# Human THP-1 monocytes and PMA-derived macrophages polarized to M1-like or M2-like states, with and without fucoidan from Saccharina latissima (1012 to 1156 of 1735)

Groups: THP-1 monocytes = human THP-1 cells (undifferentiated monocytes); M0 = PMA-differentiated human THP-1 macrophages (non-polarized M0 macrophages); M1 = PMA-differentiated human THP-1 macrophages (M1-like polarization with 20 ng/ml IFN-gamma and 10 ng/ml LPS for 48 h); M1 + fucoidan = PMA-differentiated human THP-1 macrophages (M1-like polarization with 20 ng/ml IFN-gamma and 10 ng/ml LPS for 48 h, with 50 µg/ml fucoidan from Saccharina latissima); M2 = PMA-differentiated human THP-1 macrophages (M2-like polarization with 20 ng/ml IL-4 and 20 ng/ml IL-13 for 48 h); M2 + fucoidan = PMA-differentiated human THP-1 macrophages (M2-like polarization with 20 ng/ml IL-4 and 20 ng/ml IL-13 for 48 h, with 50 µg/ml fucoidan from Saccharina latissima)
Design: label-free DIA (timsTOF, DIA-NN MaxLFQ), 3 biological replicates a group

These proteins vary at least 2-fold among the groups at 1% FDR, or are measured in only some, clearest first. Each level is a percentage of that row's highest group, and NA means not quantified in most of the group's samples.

GDI1 (Rab GDP dissociation inhibitor alpha) [THP-1 monocytes = 48, M0 = 100, M1 = 79, M1 + fucoidan = 82, M2 = 91, M2 + fucoidan = 100]
CAPRIN1 (Caprin-1) [THP-1 monocytes = 100, M0 = 46, M1 = 47, M1 + fucoidan = 48, M2 = 60, M2 + fucoidan = 55]
FTO (Alpha-ketoglutarate-dependent dioxygenase FTO) [THP-1 monocytes = 100, M0 = 53, M1 = 46, M1 + fucoidan = 49, M2 = 58, M2 + fucoidan = 56]
UBXN4 (UBX domain-containing protein 4) [THP-1 monocytes = 44, M0 = 73, M1 = 100, M1 + fucoidan = 83, M2 = 78, M2 + fucoidan = 80]
NAB2 (NGFI-A-binding protein 2) [THP-1 monocytes = 40, M0 = 78, M1 = 100, M1 + fucoidan = 89, M2 = 64, M2 + fucoidan = 67]
RPIA (Ribose-5-phosphate isomerase) [THP-1 monocytes = 100, M0 = 52, M1 = 50, M1 + fucoidan = 37, M2 = 50, M2 + fucoidan = 55]
LRRC40 (Leucine-rich repeat-containing protein 40) [THP-1 monocytes = 100, M0 = 53, M1 = 45, M1 + fucoidan = 52, M2 = 48, M2 + fucoidan = 45]
FHL1 (Four and a half LIM domains protein 1) [THP-1 monocytes = 28, M0 = 91, M1 = 74, M1 + fucoidan = 67, M2 = 100, M2 + fucoidan = 79]
PDCD2 (Programmed cell death protein 2) [THP-1 monocytes = 100, M0 = 36, M1 = 31, M1 + fucoidan = 31, M2 = 51, M2 + fucoidan = 48]
DDX60 (Probable ATP-dependent RNA helicase DDX60) [THP-1 monocytes = 39, M0 = 45, M1 = 100, M1 + fucoidan = 89, M2 = 44, M2 + fucoidan = 40]
VKORC1L1 (Vitamin K epoxide reductase complex subunit 1-like protein 1) [THP-1 monocytes = 42, M0 = 94, M1 = 100, M1 + fucoidan = 93, M2 = 92, M2 + fucoidan = 85]
CLIP1 (CAP-Gly domain-containing linker protein 1) [THP-1 monocytes = 49, M0 = 95, M1 = 100, M1 + fucoidan = 98, M2 = 96, M2 + fucoidan = 99]
LETM1 (Mitochondrial proton/calcium exchanger protein) [THP-1 monocytes = 48, M0 = 100, M1 = 99, M1 + fucoidan = 96, M2 = 99, M2 + fucoidan = 94]
POLD2 (DNA polymerase delta subunit 2) [THP-1 monocytes = 100, M0 = 45, M1 = 50, M1 + fucoidan = 53, M2 = 54, M2 + fucoidan = 54]
NQO1 (NAD(P)H dehydrogenase [quinone] 1) [THP-1 monocytes = 41, M0 = 100, M1 = 76, M1 + fucoidan = 93, M2 = 86, M2 + fucoidan = 91]
DTYMK (Thymidylate kinase) [THP-1 monocytes = 100, M0 = 51, M1 = 51, M1 + fucoidan = 56, M2 = 47, M2 + fucoidan = 50]
SRPK1 (SRSF protein kinase 1) [THP-1 monocytes = 100, M0 = 56, M1 = 44, M1 + fucoidan = 43, M2 = 60, M2 + fucoidan = 51]
DDX50 (ATP-dependent RNA helicase DDX50) [THP-1 monocytes = 100, M0 = 45, M1 = 48, M1 + fucoidan = 51, M2 = 48, M2 + fucoidan = 44]
POLD3 (DNA polymerase delta subunit 3) [THP-1 monocytes = 100, M0 = 45, M1 = 49, M1 + fucoidan = 38, M2 = 47, M2 + fucoidan = 48]
CEP43 (Centrosomal protein 43) [THP-1 monocytes = 100, M0 = 54, M1 = 51, M1 + fucoidan = 49, M2 = 49, M2 + fucoidan = 39]
UBE2E1 (Ubiquitin-conjugating enzyme E2 E1) [THP-1 monocytes = 100, M0 = 44, M1 = 54, M1 + fucoidan = 49, M2 = 42, M2 + fucoidan = 44]
ACOX3 (Peroxisomal acyl-coenzyme A oxidase 3) [THP-1 monocytes = 45, M0 = 96, M1 = 88, M1 + fucoidan = 92, M2 = 99, M2 + fucoidan = 100]
TMED8 (Protein TMED8) [THP-1 monocytes = 100, M0 = 45, M1 = 45, M1 + fucoidan = 39, M2 = 40, M2 + fucoidan = 46]
VAMP8 (Vesicle-associated membrane protein 8) [THP-1 monocytes = 100, M0 = 57, M1 = 75, M1 + fucoidan = 72, M2 = 48, M2 + fucoidan = 57]
CCDC12 (Coiled-coil domain-containing protein 12) [THP-1 monocytes = 100, M0 = 51, M1 = 46, M1 + fucoidan = 58, M2 = 45, M2 + fucoidan = 50]
G6PD (Glucose-6-phosphate 1-dehydrogenase) [THP-1 monocytes = 45, M0 = 70, M1 = 65, M1 + fucoidan = 73, M2 = 100, M2 + fucoidan = 97]
FGR (Tyrosine-protein kinase Fgr) [THP-1 monocytes = 37, M0 = 90, M1 = 88, M1 + fucoidan = 100, M2 = 92, M2 + fucoidan = 84]
MX2 (Interferon-induced GTP-binding protein Mx2) [THP-1 monocytes = 47, M0 = 52, M1 = 100, M1 + fucoidan = 61, M2 = 42, M2 + fucoidan = 36]
MCL1 (Induced myeloid leukemia cell differentiation protein Mcl-1) [THP-1 monocytes = 30, M0 = 69, M1 = 77, M1 + fucoidan = 79, M2 = 100, M2 + fucoidan = 93]
GSTP1 (Glutathione S-transferase P) [THP-1 monocytes = 100, M0 = 66, M1 = 49, M1 + fucoidan = 49, M2 = 57, M2 + fucoidan = 64]
PDS5A (Sister chromatid cohesion protein PDS5 homolog A) [THP-1 monocytes = 100, M0 = 57, M1 = 54, M1 + fucoidan = 61, M2 = 49, M2 + fucoidan = 49]
TBC1D2B (TBC1 domain family member 2B) [THP-1 monocytes = 100, M0 = 44, M1 = 67, M1 + fucoidan = 57, M2 = 51, M2 + fucoidan = 45]
PDP1 ([Pyruvate dehydrogenase [acetyl-transferring]]-phosphatase 1, mitochondrial) [THP-1 monocytes = 36, M0 = 90, M1 = 93, M1 + fucoidan = 100, M2 = 72, M2 + fucoidan = 67]
FRG1 (Protein FRG1) [THP-1 monocytes = 100, M0 = 42, M1 = 50, M1 + fucoidan = 46, M2 = 51, M2 + fucoidan = 46]
EMC4 (ER membrane protein complex subunit 4) [THP-1 monocytes = 40, M0 = 100, M1 = 94, M1 + fucoidan = 91, M2 = 99, M2 + fucoidan = 95]
OSBPL8 (Oxysterol-binding protein-related protein 8) [THP-1 monocytes = 47, M0 = 82, M1 = 99, M1 + fucoidan = 99, M2 = 100, M2 + fucoidan = 88]
SEC61A1 (Protein transport protein Sec61 subunit alpha isoform 1) [THP-1 monocytes = 47, M0 = 100, M1 = 100, M1 + fucoidan = 87, M2 = 95, M2 + fucoidan = 98]
PRDX3 (Thioredoxin-dependent peroxide reductase, mitochondrial) [THP-1 monocytes = 41, M0 = 100, M1 = 83, M1 + fucoidan = 90, M2 = 88, M2 + fucoidan = 96]
ATP6AP2 (Renin receptor) [THP-1 monocytes = 49, M0 = 100, M1 = 96, M1 + fucoidan = 95, M2 = 99, M2 + fucoidan = 91]
ATP5MK (ATP synthase F(0) complex subunit k, mitochondrial) [THP-1 monocytes = 49, M0 = 97, M1 = 88, M1 + fucoidan = 85, M2 = 100, M2 + fucoidan = 90]
LARP1 (La-related protein 1) [THP-1 monocytes = 100, M0 = 47, M1 = 47, M1 + fucoidan = 49, M2 = 58, M2 + fucoidan = 56]
PPP1R3G (Protein phosphatase 1 regulatory subunit 3G) [THP-1 monocytes = 100, M0 = 32, M1 = NA, M1 + fucoidan = 38, M2 = 41, M2 + fucoidan = 43]
LAMTOR2 (Ragulator complex protein LAMTOR2) [THP-1 monocytes = 43, M0 = 91, M1 = 91, M1 + fucoidan = 100, M2 = 82, M2 + fucoidan = 85]
TM9SF4 (Transmembrane 9 superfamily member 4) [THP-1 monocytes = 48, M0 = 100, M1 = 87, M1 + fucoidan = 97, M2 = 82, M2 + fucoidan = 89]
LYSMD2 (LysM and putative peptidoglycan-binding domain-containing protein 2) [THP-1 monocytes = 93, M0 = 59, M1 = 100, M1 + fucoidan = 85, M2 = 43, M2 + fucoidan = 56]
TM9SF3 (Transmembrane 9 superfamily member 3) [THP-1 monocytes = 49, M0 = 100, M1 = 88, M1 + fucoidan = 85, M2 = 83, M2 + fucoidan = 90]
MICU1 (Calcium uptake protein 1, mitochondrial) [THP-1 monocytes = 33, M0 = 100, M1 = 82, M1 + fucoidan = 91, M2 = 70, M2 + fucoidan = 69]
CFAP20 (Cilia- and flagella-associated protein 20) [THP-1 monocytes = 100, M0 = 55, M1 = 46, M1 + fucoidan = 56, M2 = 57, M2 + fucoidan = 53]
STX4 (Syntaxin-4) [THP-1 monocytes = 47, M0 = 86, M1 = 96, M1 + fucoidan = 100, M2 = 89, M2 + fucoidan = 92]
SMC1A (Structural maintenance of chromosomes protein 1A) [THP-1 monocytes = 100, M0 = 58, M1 = 55, M1 + fucoidan = 52, M2 = 51, M2 + fucoidan = 49]
RPL27A (Large ribosomal subunit protein uL15) [THP-1 monocytes = 100, M0 = 46, M1 = 61, M1 + fucoidan = 54, M2 = 63, M2 + fucoidan = 63]
IRF9 (Interferon regulatory factor 9) [THP-1 monocytes = 39, M0 = NA, M1 = 100, M1 + fucoidan = 92, M2 = 38, M2 + fucoidan = 33]
CYP20A1 (Cytochrome P450 20A1) [THP-1 monocytes = 50, M0 = 100, M1 = 99, M1 + fucoidan = 86, M2 = 86, M2 + fucoidan = 87]
DHRS7B (Dehydrogenase/reductase SDR family member 7B) [THP-1 monocytes = 39, M0 = 100, M1 = 99, M1 + fucoidan = 98, M2 = 88, M2 + fucoidan = 88]
GNE (Bifunctional UDP-N-acetylglucosamine 2-epimerase/N-acetylmannosamine kinase) [THP-1 monocytes = 100, M0 = 42, M1 = 45, M1 + fucoidan = 41, M2 = 45, M2 + fucoidan = 48]
HACD3 (Very-long-chain (3R)-3-hydroxyacyl-CoA dehydratase 3) [THP-1 monocytes = 39, M0 = 97, M1 = 80, M1 + fucoidan = 100, M2 = 94, M2 + fucoidan = 96]
MPST (3-mercaptopyruvate sulfurtransferase) [THP-1 monocytes = 100, M0 = 61, M1 = 52, M1 + fucoidan = 59, M2 = 48, M2 + fucoidan = 49]
SERINC1 (Serine incorporator 1) [THP-1 monocytes = 46, M0 = 100, M1 = 77, M1 + fucoidan = 93, M2 = 88, M2 + fucoidan = 100]
COX6C (Cytochrome c oxidase subunit 6C) [THP-1 monocytes = 47, M0 = 90, M1 = 85, M1 + fucoidan = 85, M2 = 79, M2 + fucoidan = 100]
RASA1 (Ras GTPase-activating protein 1) [THP-1 monocytes = 46, M0 = 83, M1 = 99, M1 + fucoidan = 100, M2 = 82, M2 + fucoidan = 79]
PFAS (Phosphoribosylformylglycinamidine synthase) [THP-1 monocytes = 100, M0 = 61, M1 = 47, M1 + fucoidan = 53, M2 = 55, M2 + fucoidan = 58]
ABHD11 (sn-1-specific diacylglycerol lipase ABHD11) [THP-1 monocytes = 36, M0 = 94, M1 = 89, M1 + fucoidan = 100, M2 = 79, M2 + fucoidan = 75]
HINT3 (Adenosine 5'-monophosphoramidase HINT3) [THP-1 monocytes = 46, M0 = 86, M1 = 98, M1 + fucoidan = 88, M2 = 91, M2 + fucoidan = 100]
CISD1 (CDGSH iron-sulfur domain-containing protein 1) [THP-1 monocytes = 32, M0 = 100, M1 = 78, M1 + fucoidan = 88, M2 = 97, M2 + fucoidan = 95]
POLA2 (DNA polymerase alpha subunit B) [THP-1 monocytes = 100, M0 = 30, M1 = 23, M1 + fucoidan = 34, M2 = 46, M2 + fucoidan = 25]
LYRM4 (LYR motif-containing protein 4) [THP-1 monocytes = 43, M0 = 100, M1 = 81, M1 + fucoidan = 78, M2 = 88, M2 + fucoidan = 79]
CERS2 (Ceramide synthase 2) [THP-1 monocytes = 41, M0 = 99, M1 = 81, M1 + fucoidan = 100, M2 = 79, M2 + fucoidan = 89]
AIG1 (Androgen-induced gene 1 protein) [THP-1 monocytes = 100, M0 = 35, M1 = 37, M1 + fucoidan = 33, M2 = 32, M2 + fucoidan = 31]
PDLIM7 (PDZ and LIM domain protein 7) [THP-1 monocytes = 48, M0 = 91, M1 = 71, M1 + fucoidan = 71, M2 = 100, M2 + fucoidan = 93]
PCYOX1 (Prenylcysteine oxidase 1) [THP-1 monocytes = 45, M0 = 100, M1 = 88, M1 + fucoidan = 79, M2 = 93, M2 + fucoidan = 87]
TACO1 (Translational activator of cytochrome c oxidase 1) [THP-1 monocytes = 42, M0 = 88, M1 = 93, M1 + fucoidan = 100, M2 = 94, M2 + fucoidan = 77]
PGM1 (Phosphoglucomutase-1) [THP-1 monocytes = 100, M0 = 61, M1 = 47, M1 + fucoidan = 52, M2 = 62, M2 + fucoidan = 60]
PDHB (Pyruvate dehydrogenase E1 component subunit beta, mitochondrial) [THP-1 monocytes = 48, M0 = 96, M1 = 94, M1 + fucoidan = 100, M2 = 97, M2 + fucoidan = 97]
PCYT1A (Choline-phosphate cytidylyltransferase A) [THP-1 monocytes = 47, M0 = 87, M1 = 100, M1 + fucoidan = 97, M2 = 87, M2 + fucoidan = 86]
TAF2 (Transcription initiation factor TFIID subunit 2) [THP-1 monocytes = 35, M0 = 31, M1 = 100, M1 + fucoidan = 33, M2 = 24, M2 + fucoidan = 29]
DENND4A (C-myc promoter-binding protein) [THP-1 monocytes = 100, M0 = NA, M1 = 30, M1 + fucoidan = NA, M2 = 34, M2 + fucoidan = 38]
CAMKK2 (Calcium/calmodulin-dependent protein kinase kinase 2) [THP-1 monocytes = 100, M0 = 28, M1 = NA, M1 + fucoidan = 46, M2 = NA, M2 + fucoidan = NA]
ADPGK (ADP-dependent glucokinase) [THP-1 monocytes = 40, M0 = 88, M1 = 86, M1 + fucoidan = 84, M2 = 100, M2 + fucoidan = 96]
SLC19A1 (Reduced folate transporter) [THP-1 monocytes = 100, M0 = NA, M1 = NA, M1 + fucoidan = NA, M2 = 48, M2 + fucoidan = 18]
TEX30 (Testis-expressed protein 30) [THP-1 monocytes = 100, M0 = 45, M1 = NA, M1 + fucoidan = 30, M2 = 38, M2 + fucoidan = 29]
SPTBN1 (Spectrin beta chain, non-erythrocytic 1) [THP-1 monocytes = 100, M0 = 56, M1 = 49, M1 + fucoidan = 48, M2 = 58, M2 + fucoidan = 48]
ARL8B (ADP-ribosylation factor-like protein 8B) [THP-1 monocytes = 48, M0 = 96, M1 = 98, M1 + fucoidan = 100, M2 = 79, M2 + fucoidan = 93]
FOXK1 (Forkhead box protein K1) [THP-1 monocytes = 100, M0 = 49, M1 = 61, M1 + fucoidan = 64, M2 = 57, M2 + fucoidan = 59]
FAHD2A (Oxaloacetate tautomerase FAHD2A, mitochondrial) [THP-1 monocytes = 49, M0 = 100, M1 = 94, M1 + fucoidan = 99, M2 = 98, M2 + fucoidan = 91]
TOR1AIP2 (Torsin-1A-interacting protein 2) [THP-1 monocytes = 48, M0 = 96, M1 = 97, M1 + fucoidan = 88, M2 = 100, M2 + fucoidan = 92]
MTHFD2 (Bifunctional methylenetetrahydrofolate dehydrogenase/cyclohydrolase, mitochondrial) [THP-1 monocytes = 89, M0 = 48, M1 = 100, M1 + fucoidan = 74, M2 = 65, M2 + fucoidan = 66]
PIP4P1 (Type 1 phosphatidylinositol 4,5-bisphosphate 4-phosphatase) [THP-1 monocytes = 40, M0 = 84, M1 = 100, M1 + fucoidan = 96, M2 = 72, M2 + fucoidan = 83]
TMEM65 (Transmembrane protein 65) [THP-1 monocytes = 41, M0 = 92, M1 = 100, M1 + fucoidan = 82, M2 = 95, M2 + fucoidan = 72]
SEPTIN5 (Septin-5) [THP-1 monocytes = 100, M0 = 54, M1 = 35, M1 + fucoidan = 43, M2 = 43, M2 + fucoidan = 45]
ARHGAP45 (Rho GTPase-activating protein 45) [THP-1 monocytes = 100, M0 = 50, M1 = 56, M1 + fucoidan = 54, M2 = 49, M2 + fucoidan = 53]
ELP4 (Elongator complex protein 4) [THP-1 monocytes = 100, M0 = 51, M1 = 57, M1 + fucoidan = 28, M2 = 48, M2 + fucoidan = 46]
TMEM147 (BOS complex subunit TMEM147) [THP-1 monocytes = 34, M0 = 100, M1 = 97, M1 + fucoidan = 92, M2 = 84, M2 + fucoidan = 93]
CYB5R3 (NADH-cytochrome b5 reductase 3) [THP-1 monocytes = 49, M0 = 100, M1 = 92, M1 + fucoidan = 89, M2 = 89, M2 + fucoidan = 97]
ATF7IP (Activating transcription factor 7-interacting protein 1) [THP-1 monocytes = 100, M0 = NA, M1 = NA, M1 + fucoidan = NA, M2 = 32, M2 + fucoidan = 40]
ATP2A3 (Sarcoplasmic/endoplasmic reticulum calcium ATPase 3) [THP-1 monocytes = 46, M0 = 76, M1 = 100, M1 + fucoidan = 83, M2 = 70, M2 + fucoidan = 70]
RIOK2 (Serine/threonine-protein kinase RIO2) [THP-1 monocytes = 100, M0 = 47, M1 = 26, M1 + fucoidan = 36, M2 = 35, M2 + fucoidan = 35]
MFF (Mitochondrial fission factor) [THP-1 monocytes = 39, M0 = 96, M1 = 100, M1 + fucoidan = 94, M2 = 75, M2 + fucoidan = 76]
MIPEP (Mitochondrial intermediate peptidase) [THP-1 monocytes = 45, M0 = 87, M1 = 100, M1 + fucoidan = 84, M2 = 90, M2 + fucoidan = 89]
ADI1 (Acireductone dioxygenase) [THP-1 monocytes = 100, M0 = 42, M1 = 40, M1 + fucoidan = 45, M2 = 52, M2 + fucoidan = 55]
DNLZ (DNL-type zinc finger protein) [THP-1 monocytes = 31, M0 = 74, M1 = 90, M1 + fucoidan = 100, M2 = 85, M2 + fucoidan = 75]
DECR2 (Peroxisomal 2,4-dienoyl-CoA reductase [(3E)-enoyl-CoA-producing]) [THP-1 monocytes = 48, M0 = 98, M1 = 100, M1 + fucoidan = 88, M2 = 85, M2 + fucoidan = 89]
TPX2 (Targeting protein for Xklp2) [THP-1 monocytes = 100, M0 = 29, M1 = NA, M1 + fucoidan = NA, M2 = 31, M2 + fucoidan = NA]
VTI1B (Vesicle transport through interaction with t-SNAREs homolog 1B) [THP-1 monocytes = 50, M0 = 94, M1 = 92, M1 + fucoidan = 100, M2 = 96, M2 + fucoidan = 94]
YY1AP1 (YY1-associated protein 1) [THP-1 monocytes = 100, M0 = 37, M1 = 48, M1 + fucoidan = 41, M2 = 38, M2 + fucoidan = 43]
HSP90AA4P (Putative heat shock protein HSP 90-alpha A4) [THP-1 monocytes = 100, M0 = 44, M1 = 33, M1 + fucoidan = 34, M2 = 63, M2 + fucoidan = 38]
GTPBP4 (GTP-binding protein 4) [THP-1 monocytes = 100, M0 = 48, M1 = 49, M1 + fucoidan = 55, M2 = 56, M2 + fucoidan = 60]
SFXN4 (Sideroflexin-4) [THP-1 monocytes = 41, M0 = 98, M1 = 100, M1 + fucoidan = 93, M2 = 98, M2 + fucoidan = 84]
IPO5 (Importin-5) [THP-1 monocytes = 100, M0 = 61, M1 = 48, M1 + fucoidan = 51, M2 = 58, M2 + fucoidan = 62]
ERLIN2 (Erlin-2) [THP-1 monocytes = 46, M0 = 86, M1 = 94, M1 + fucoidan = 93, M2 = 88, M2 + fucoidan = 100]
PCID2 (PCI domain-containing protein 2) [THP-1 monocytes = 100, M0 = 41, M1 = 43, M1 + fucoidan = 46, M2 = 43, M2 + fucoidan = 43]
HAGH (Hydroxyacylglutathione hydrolase, mitochondrial) [THP-1 monocytes = 50, M0 = 100, M1 = 87, M1 + fucoidan = 84, M2 = 94, M2 + fucoidan = 97]
SYNE3 (Nesprin-3) [THP-1 monocytes = 100, M0 = 53, M1 = 48, M1 + fucoidan = 54, M2 = 45, M2 + fucoidan = 52]
PARS2 (Probable proline--tRNA ligase, mitochondrial) [THP-1 monocytes = 32, M0 = 94, M1 = 94, M1 + fucoidan = 100, M2 = 94, M2 + fucoidan = 53]
TMPO (Lamina-associated polypeptide 2, isoform alpha) [THP-1 monocytes = 100, M0 = 58, M1 = 56, M1 + fucoidan = 61, M2 = 54, M2 + fucoidan = 50]
WDHD1 (WD repeat and HMG-box DNA-binding protein 1) [THP-1 monocytes = 100, M0 = 35, M1 = NA, M1 + fucoidan = 36, M2 = 36, M2 + fucoidan = 43]
PIK3CD (Phosphatidylinositol 4,5-bisphosphate 3-kinase catalytic subunit delta isoform) [THP-1 monocytes = 100, M0 = 46, M1 = 44, M1 + fucoidan = 46, M2 = 71, M2 + fucoidan = 67]
FUS (RNA-binding protein FUS) [THP-1 monocytes = 100, M0 = 48, M1 = 61, M1 + fucoidan = 59, M2 = 54, M2 + fucoidan = 54]
USP48 (Ubiquitin carboxyl-terminal hydrolase 48) [THP-1 monocytes = 100, M0 = 34, M1 = 41, M1 + fucoidan = 37, M2 = 35, M2 + fucoidan = 34]
AK3 (GTP:AMP phosphotransferase AK3, mitochondrial) [THP-1 monocytes = 50, M0 = 96, M1 = 100, M1 + fucoidan = 98, M2 = 100, M2 + fucoidan = 86]
ATAD1 (Outer mitochondrial transmembrane helix translocase) [THP-1 monocytes = 50, M0 = 83, M1 = 100, M1 + fucoidan = 91, M2 = 71, M2 + fucoidan = 81]
TEX2 (Testis-expressed protein 2) [THP-1 monocytes = 45, M0 = 89, M1 = 76, M1 + fucoidan = 80, M2 = 88, M2 + fucoidan = 100]
STARD3 (StAR-related lipid transfer protein 3) [THP-1 monocytes = 37, M0 = 84, M1 = 99, M1 + fucoidan = 100, M2 = 94, M2 + fucoidan = 88]
NSD1 (Histone-lysine N-methyltransferase, H3 lysine-36 specific) [THP-1 monocytes = 29, M0 = NA, M1 = NA, M1 + fucoidan = 100, M2 = NA, M2 + fucoidan = NA]
EMC10 (ER membrane protein complex subunit 10) [THP-1 monocytes = 40, M0 = 100, M1 = 81, M1 + fucoidan = 75, M2 = 85, M2 + fucoidan = 94]
STAU2 (Double-stranded RNA-binding protein Staufen homolog 2) [THP-1 monocytes = 100, M0 = 36, M1 = 46, M1 + fucoidan = 37, M2 = 36, M2 + fucoidan = 38]
STK11IP (Serine/threonine-protein kinase 11-interacting protein) [THP-1 monocytes = 43, M0 = 83, M1 = 100, M1 + fucoidan = 96, M2 = 89, M2 + fucoidan = 83]
CPNE3 (Copine-3) [THP-1 monocytes = 47, M0 = 96, M1 = 85, M1 + fucoidan = 95, M2 = 90, M2 + fucoidan = 100]
CLASP2 (CLIP-associating protein 2) [THP-1 monocytes = 100, M0 = 57, M1 = 49, M1 + fucoidan = 47, M2 = 54, M2 + fucoidan = 52]
ALG2 (Alpha-1,3/1,6-mannosyltransferase ALG2) [THP-1 monocytes = 39, M0 = 87, M1 = 96, M1 + fucoidan = 81, M2 = 98, M2 + fucoidan = 100]
PEX16 (Peroxisomal membrane protein PEX16) [THP-1 monocytes = 32, M0 = 82, M1 = 100, M1 + fucoidan = 80, M2 = 65, M2 + fucoidan = 63]
EPS15 (Epidermal growth factor receptor substrate 15) [THP-1 monocytes = 67, M0 = 48, M1 = 57, M1 + fucoidan = 50, M2 = 87, M2 + fucoidan = 100]
PPP5C (Serine/threonine-protein phosphatase 5) [THP-1 monocytes = 100, M0 = 62, M1 = 49, M1 + fucoidan = 53, M2 = 64, M2 + fucoidan = 74]
MT-ATP6 (ATP synthase F(0) complex subunit a) [THP-1 monocytes = 45, M0 = 100, M1 = 89, M1 + fucoidan = 80, M2 = 90, M2 + fucoidan = 84]
LDHA (L-lactate dehydrogenase A chain) [THP-1 monocytes = 100, M0 = 67, M1 = 50, M1 + fucoidan = 51, M2 = 64, M2 + fucoidan = 60]
TBC1D9B (TBC1 domain family member 9B) [THP-1 monocytes = 49, M0 = 100, M1 = 88, M1 + fucoidan = 95, M2 = 91, M2 + fucoidan = 93]
FNBP1 (Formin-binding protein 1) [THP-1 monocytes = 100, M0 = 41, M1 = 46, M1 + fucoidan = 50, M2 = 39, M2 + fucoidan = 42]
MT-CO1 (Cytochrome c oxidase subunit 1) [THP-1 monocytes = 24, M0 = 79, M1 = 80, M1 + fucoidan = 59, M2 = 58, M2 + fucoidan = 100]
COX7A2L (Cytochrome c oxidase subunit 7A2-like, mitochondrial) [THP-1 monocytes = 38, M0 = 86, M1 = 92, M1 + fucoidan = 87, M2 = 100, M2 + fucoidan = 100]
CYBA (Cytochrome b-245 light chain) [THP-1 monocytes = 25, M0 = 58, M1 = 100, M1 + fucoidan = 85, M2 = 56, M2 + fucoidan = 63]
PRIM2 (DNA primase large subunit) [THP-1 monocytes = 100, M0 = 34, M1 = NA, M1 + fucoidan = 26, M2 = NA, M2 + fucoidan = 33]
SLC25A44 (Solute carrier family 25 member 44) [THP-1 monocytes = 36, M0 = 100, M1 = 86, M1 + fucoidan = 98, M2 = 90, M2 + fucoidan = 93]
UBR7 (Putative E3 ubiquitin-protein ligase UBR7) [THP-1 monocytes = 100, M0 = 40, M1 = 46, M1 + fucoidan = 49, M2 = 43, M2 + fucoidan = 45]
CENPC (Centromere protein C) [THP-1 monocytes = 100, M0 = 54, M1 = 50, M1 + fucoidan = 49, M2 = 43, M2 + fucoidan = 42]
CHAMP1 (Chromosome alignment-maintaining phosphoprotein 1) [THP-1 monocytes = 100, M0 = 53, M1 = 58, M1 + fucoidan = 59, M2 = 48, M2 + fucoidan = 48]
CHAF1A (Chromatin assembly factor 1 subunit A) [THP-1 monocytes = 100, M0 = NA, M1 = NA, M1 + fucoidan = NA, M2 = NA, M2 + fucoidan = 27]